Proteome of human bone marrow mesenchymal stem cells across oxygen levels, simulated ischemia and vitamin E

Mesenchymal stem cells from human bone marrow were cultured at standard atmospheric oxygen (20%), at physioxia (the low oxygen level typical of bone marrow), in complete absence of oxygen (anoxia), or under simulated ischemia, which combines oxygen lack with nutrient limitation. Two further groups received vitamin E, a lipid-soluble antioxidant, at a lower and a higher dose. The study asks how these stem cells rewire their metabolism to survive and grow without oxygen.

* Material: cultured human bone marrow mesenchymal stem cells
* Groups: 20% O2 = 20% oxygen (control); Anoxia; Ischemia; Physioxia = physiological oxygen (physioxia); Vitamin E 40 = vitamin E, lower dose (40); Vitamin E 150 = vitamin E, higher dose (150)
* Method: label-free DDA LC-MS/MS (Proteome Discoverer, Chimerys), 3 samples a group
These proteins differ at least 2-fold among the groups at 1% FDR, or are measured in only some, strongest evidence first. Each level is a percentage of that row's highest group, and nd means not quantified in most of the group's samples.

{"Gene": "GTF2H4", "Accession": "Q92759", "20% O2": 49, "Anoxia": 100, "Ischemia": 96, "Physioxia": 91, "Vitamin E 40": 1, "Vitamin E 150": 84}
{"Gene": "COL3A1", "Accession": "P02461", "20% O2": 100, "Anoxia": 13, "Ischemia": 7, "Physioxia": 62, "Vitamin E 40": 49, "Vitamin E 150": 59}
{"Gene": "PGK1", "Accession": "P00558", "20% O2": 24, "Anoxia": 100, "Ischemia": 95, "Physioxia": 38, "Vitamin E 40": 17, "Vitamin E 150": 20}
{"Gene": "ENO2", "Accession": "P09104", "20% O2": 17, "Anoxia": 67, "Ischemia": 100, "Physioxia": 36, "Vitamin E 40": 19, "Vitamin E 150": 19}
{"Gene": "NDRG1", "Accession": "Q92597", "20% O2": 12, "Anoxia": 61, "Ischemia": 100, "Physioxia": 18, "Vitamin E 40": 8, "Vitamin E 150": 9}
{"Gene": "FTL", "Accession": "P02792", "20% O2": 26, "Anoxia": 100, "Ischemia": 98, "Physioxia": 51, "Vitamin E 40": 13, "Vitamin E 150": 21}
{"Gene": "DPYD", "Accession": "Q12882", "20% O2": 30, "Anoxia": 100, "Ischemia": 93, "Physioxia": 78, "Vitamin E 40": 31, "Vitamin E 150": 5}
{"Gene": "GTPBP1", "Accession": "O00178", "20% O2": 23, "Anoxia": 11, "Ischemia": 13, "Physioxia": 68, "Vitamin E 40": 9, "Vitamin E 150": 100}
{"Gene": "VIRMA", "Accession": "Q69YN4", "20% O2": 72, "Anoxia": 4, "Ischemia": 5, "Physioxia": 58, "Vitamin E 40": 100, "Vitamin E 150": 67}
{"Gene": "AK4", "Accession": "P27144", "20% O2": 14, "Anoxia": 83, "Ischemia": 100, "Physioxia": 43, "Vitamin E 40": 20, "Vitamin E 150": 17}
{"Gene": "COL1A1", "Accession": "P02452", "20% O2": 100, "Anoxia": 31, "Ischemia": 9, "Physioxia": 58, "Vitamin E 40": 37, "Vitamin E 150": 37}
{"Gene": "SDCBP", "Accession": "O00560", "20% O2": 55, "Anoxia": 69, "Ischemia": 100, "Physioxia": 11, "Vitamin E 40": 76, "Vitamin E 150": 15}
{"Gene": "CRABP2", "Accession": "P29373", "20% O2": 42, "Anoxia": 100, "Ischemia": 54, "Physioxia": 68, "Vitamin E 40": 6, "Vitamin E 150": 13}
{"Gene": "SLC2A1", "Accession": "P11166", "20% O2": 19, "Anoxia": 40, "Ischemia": 100, "Physioxia": 34, "Vitamin E 40": 16, "Vitamin E 150": 15}
{"Gene": "KIF11", "Accession": "P52732", "20% O2": 100, "Anoxia": 60, "Ischemia": 81, "Physioxia": "nd", "Vitamin E 40": 9, "Vitamin E 150": 46}
{"Gene": "GGCX", "Accession": "P38435", "20% O2": 29, "Anoxia": 100, "Ischemia": 48, "Physioxia": 11, "Vitamin E 40": 69, "Vitamin E 150": 34}
{"Gene": "GBE1", "Accession": "Q04446", "20% O2": 40, "Anoxia": 100, "Ischemia": 94, "Physioxia": 59, "Vitamin E 40": 33, "Vitamin E 150": 35}
{"Gene": "ERO1A", "Accession": "Q96HE7", "20% O2": 25, "Anoxia": 70, "Ischemia": 100, "Physioxia": 36, "Vitamin E 40": 24, "Vitamin E 150": 24}
{"Gene": "PTGIS", "Accession": "Q16647", "20% O2": 60, "Anoxia": 100, "Ischemia": 44, "Physioxia": 81, "Vitamin E 40": 18, "Vitamin E 150": 12}
{"Gene": "FTH1", "Accession": "P02794", "20% O2": 30, "Anoxia": 100, "Ischemia": 86, "Physioxia": 57, "Vitamin E 40": 30, "Vitamin E 150": 33}
{"Gene": "HSPH1", "Accession": "Q92598", "20% O2": 55, "Anoxia": 31, "Ischemia": 33, "Physioxia": 54, "Vitamin E 40": 85, "Vitamin E 150": 100}
{"Gene": "KRT19", "Accession": "P08727", "20% O2": 23, "Anoxia": 76, "Ischemia": 100, "Physioxia": 27, "Vitamin E 40": 42, "Vitamin E 150": 12}
{"Gene": "ABCB6", "Accession": "Q9NP58", "20% O2": 48, "Anoxia": 100, "Ischemia": 83, "Physioxia": 46, "Vitamin E 40": 35, "Vitamin E 150": 32}
{"Gene": "LDHA", "Accession": "P00338", "20% O2": 43, "Anoxia": 100, "Ischemia": 83, "Physioxia": 63, "Vitamin E 40": 39, "Vitamin E 150": 39}
{"Gene": "COPG2", "Accession": "Q9UBF2", "20% O2": 50, "Anoxia": 100, "Ischemia": 85, "Physioxia": 49, "Vitamin E 40": 37, "Vitamin E 150": 35}
{"Gene": "TPI1", "Accession": "P60174", "20% O2": 46, "Anoxia": 100, "Ischemia": 93, "Physioxia": 67, "Vitamin E 40": 43, "Vitamin E 150": 42}
{"Gene": "MIPEP", "Accession": "Q99797", "20% O2": 50, "Anoxia": 100, "Ischemia": 84, "Physioxia": 45, "Vitamin E 40": 36, "Vitamin E 150": 34}
{"Gene": "VRK2", "Accession": "Q86Y07", "20% O2": 53, "Anoxia": 49, "Ischemia": 23, "Physioxia": 100, "Vitamin E 40": 86, "Vitamin E 150": 71}
{"Gene": "H1-0", "Accession": "P07305", "20% O2": 42, "Anoxia": 74, "Ischemia": 100, "Physioxia": 43, "Vitamin E 40": 33, "Vitamin E 150": 19}
{"Gene": "RETSAT", "Accession": "Q6NUM9", "20% O2": 62, "Anoxia": 33, "Ischemia": 17, "Physioxia": 50, "Vitamin E 40": 100, "Vitamin E 150": 93}
{"Gene": "ACSL4", "Accession": "O60488", "20% O2": 38, "Anoxia": 87, "Ischemia": 100, "Physioxia": 44, "Vitamin E 40": 25, "Vitamin E 150": 32}
{"Gene": "MRPL19", "Accession": "P49406", "20% O2": 63, "Anoxia": 21, "Ischemia": 42, "Physioxia": 63, "Vitamin E 40": 76, "Vitamin E 150": 100}
{"Gene": "ALDOA", "Accession": "P04075", "20% O2": 49, "Anoxia": 91, "Ischemia": 100, "Physioxia": 69, "Vitamin E 40": 44, "Vitamin E 150": 42}
{"Gene": "PGM1", "Accession": "P36871", "20% O2": 51, "Anoxia": 100, "Ischemia": 98, "Physioxia": 63, "Vitamin E 40": 36, "Vitamin E 150": 38}
{"Gene": "C4A", "Accession": "P0C0L4", "20% O2": 19, "Anoxia": 43, "Ischemia": 100, "Physioxia": 32, "Vitamin E 40": 31, "Vitamin E 150": 28}
{"Gene": "NDUFA13", "Accession": "Q9P0J0", "20% O2": 50, "Anoxia": 96, "Ischemia": 100, "Physioxia": 61, "Vitamin E 40": 43, "Vitamin E 150": 37}
{"Gene": "CACNA2D1", "Accession": "P54289", "20% O2": 100, "Anoxia": 79, "Ischemia": 43, "Physioxia": 81, "Vitamin E 40": 36, "Vitamin E 150": 36}
{"Gene": "TNC", "Accession": "P24821", "20% O2": 60, "Anoxia": 33, "Ischemia": 25, "Physioxia": 71, "Vitamin E 40": 83, "Vitamin E 150": 100}
{"Gene": "ACO1", "Accession": "P21399", "20% O2": 43, "Anoxia": 100, "Ischemia": 90, "Physioxia": 69, "Vitamin E 40": 37, "Vitamin E 150": 39}
{"Gene": "GPI", "Accession": "P06744", "20% O2": 44, "Anoxia": 99, "Ischemia": 100, "Physioxia": 65, "Vitamin E 40": 40, "Vitamin E 150": 42}
{"Gene": "CTHRC1", "Accession": "Q96CG8", "20% O2": 100, "Anoxia": 27, "Ischemia": 30, "Physioxia": 79, "Vitamin E 40": 62, "Vitamin E 150": 65}
{"Gene": "MRPL15", "Accession": "Q9P015", "20% O2": 83, "Anoxia": 28, "Ischemia": 72, "Physioxia": 72, "Vitamin E 40": 96, "Vitamin E 150": 100}
{"Gene": "PGAM1", "Accession": "P18669", "20% O2": 39, "Anoxia": 100, "Ischemia": 89, "Physioxia": 64, "Vitamin E 40": 43, "Vitamin E 150": 40}
{"Gene": "PFKL", "Accession": "P17858", "20% O2": 58, "Anoxia": 100, "Ischemia": 94, "Physioxia": 70, "Vitamin E 40": 49, "Vitamin E 150": 47}
{"Gene": "ALDOC", "Accession": "P09972", "20% O2": 44, "Anoxia": 100, "Ischemia": 83, "Physioxia": 61, "Vitamin E 40": 40, "Vitamin E 150": 37}
{"Gene": "MRC2", "Accession": "Q9UBG0", "20% O2": 87, "Anoxia": 100, "Ischemia": 63, "Physioxia": 86, "Vitamin E 40": 43, "Vitamin E 150": 42}
{"Gene": "MIF", "Accession": "P14174", "20% O2": 48, "Anoxia": 100, "Ischemia": 94, "Physioxia": 65, "Vitamin E 40": 47, "Vitamin E 150": 52}
{"Gene": "TCAF1", "Accession": "Q9Y4C2", "20% O2": 54, "Anoxia": 100, "Ischemia": 79, "Physioxia": 64, "Vitamin E 40": 47, "Vitamin E 150": 49}
{"Gene": "DHX30", "Accession": "Q7L2E3", "20% O2": 64, "Anoxia": 33, "Ischemia": 44, "Physioxia": 78, "Vitamin E 40": 95, "Vitamin E 150": 100}
{"Gene": "P4HA1", "Accession": "P13674", "20% O2": 52, "Anoxia": 100, "Ischemia": 83, "Physioxia": 58, "Vitamin E 40": 34, "Vitamin E 150": 37}
{"Gene": "DDX21", "Accession": "Q9NR30", "20% O2": 66, "Anoxia": 37, "Ischemia": 42, "Physioxia": 64, "Vitamin E 40": 89, "Vitamin E 150": 100}
{"Gene": "HSPD1", "Accession": "P10809", "20% O2": 79, "Anoxia": 41, "Ischemia": 80, "Physioxia": 71, "Vitamin E 40": 92, "Vitamin E 150": 100}
{"Gene": "STMN1", "Accession": "P16949", "20% O2": 38, "Anoxia": 73, "Ischemia": 100, "Physioxia": 54, "Vitamin E 40": 35, "Vitamin E 150": 35}
{"Gene": "GRSF1", "Accession": "Q12849", "20% O2": 63, "Anoxia": 35, "Ischemia": 38, "Physioxia": 49, "Vitamin E 40": 100, "Vitamin E 150": 96}
{"Gene": "IDH3A", "Accession": "P50213", "20% O2": 75, "Anoxia": 36, "Ischemia": 79, "Physioxia": 67, "Vitamin E 40": 100, "Vitamin E 150": 72}
{"Gene": "S100A10", "Accession": "P60903", "20% O2": 43, "Anoxia": 100, "Ischemia": 82, "Physioxia": 50, "Vitamin E 40": 51, "Vitamin E 150": 43}
{"Gene": "ACOT9", "Accession": "Q9Y305", "20% O2": 49, "Anoxia": 90, "Ischemia": 100, "Physioxia": 64, "Vitamin E 40": 52, "Vitamin E 150": 56}
{"Gene": "TECR", "Accession": "Q9NZ01", "20% O2": 85, "Anoxia": 100, "Ischemia": 88, "Physioxia": 43, "Vitamin E 40": 55, "Vitamin E 150": 49}
{"Gene": "PDCD11", "Accession": "Q14690", "20% O2": 58, "Anoxia": 39, "Ischemia": 38, "Physioxia": 65, "Vitamin E 40": 89, "Vitamin E 150": 100}
{"Gene": "GYS1", "Accession": "P13807", "20% O2": 53, "Anoxia": 100, "Ischemia": 81, "Physioxia": 52, "Vitamin E 40": 49, "Vitamin E 150": 45}
{"Gene": "TMF1", "Accession": "P82094", "20% O2": 94, "Anoxia": 78, "Ischemia": 85, "Physioxia": 37, "Vitamin E 40": 69, "Vitamin E 150": 100}
{"Gene": "RABGGTA", "Accession": "Q92696", "20% O2": 42, "Anoxia": 64, "Ischemia": 100, "Physioxia": 39, "Vitamin E 40": 44, "Vitamin E 150": 41}
{"Gene": "NDUFS1", "Accession": "P28331", "20% O2": 77, "Anoxia": 41, "Ischemia": 100, "Physioxia": 68, "Vitamin E 40": 59, "Vitamin E 150": 54}
{"Gene": "NXN", "Accession": "Q6DKJ4", "20% O2": 62, "Anoxia": 91, "Ischemia": 100, "Physioxia": 69, "Vitamin E 40": 49, "Vitamin E 150": 43}
{"Gene": "FOCAD", "Accession": "Q5VW36", "20% O2": 42, "Anoxia": 100, "Ischemia": 86, "Physioxia": 59, "Vitamin E 40": 43, "Vitamin E 150": 45}
{"Gene": "LONP1", "Accession": "P36776", "20% O2": 51, "Anoxia": 50, "Ischemia": 100, "Physioxia": 44, "Vitamin E 40": 65, "Vitamin E 150": 70}
{"Gene": "ALDH18A1", "Accession": "P54886", "20% O2": 90, "Anoxia": 43, "Ischemia": 85, "Physioxia": 83, "Vitamin E 40": 100, "Vitamin E 150": 93}
{"Gene": "RRAS", "Accession": "P10301", "20% O2": 68, "Anoxia": 99, "Ischemia": 100, "Physioxia": 92, "Vitamin E 40": 52, "Vitamin E 150": 47}
{"Gene": "CARS2", "Accession": "Q9HA77", "20% O2": 90, "Anoxia": 41, "Ischemia": 81, "Physioxia": 82, "Vitamin E 40": 87, "Vitamin E 150": 100}
{"Gene": "NDUFA9", "Accession": "Q16795", "20% O2": 78, "Anoxia": 42, "Ischemia": 100, "Physioxia": 73, "Vitamin E 40": 81, "Vitamin E 150": 71}
{"Gene": "CALU", "Accession": "O43852", "20% O2": 56, "Anoxia": 68, "Ischemia": 100, "Physioxia": 50, "Vitamin E 40": 51, "Vitamin E 150": 48}
{"Gene": "KLHL13", "Accession": "Q9P2N7", "20% O2": 56, "Anoxia": 100, "Ischemia": 86, "Physioxia": 82, "Vitamin E 40": 49, "Vitamin E 150": 52}
{"Gene": "RCN3", "Accession": "Q96D15", "20% O2": 72, "Anoxia": 99, "Ischemia": 100, "Physioxia": 58, "Vitamin E 40": 54, "Vitamin E 150": 49}

Glycolytic enzymes and classic hypoxia-inducible targets (PGK1, ENO2, TPI1, LDHA, the glucose transporter SLC2A1, NDRG1, AK4, ERO1A) and both ferritin chains peak under anoxia or ischemia, with physioxia mostly in between. Collagens I and III are highest at 20% oxygen and fall sharply under anoxia and ischemia.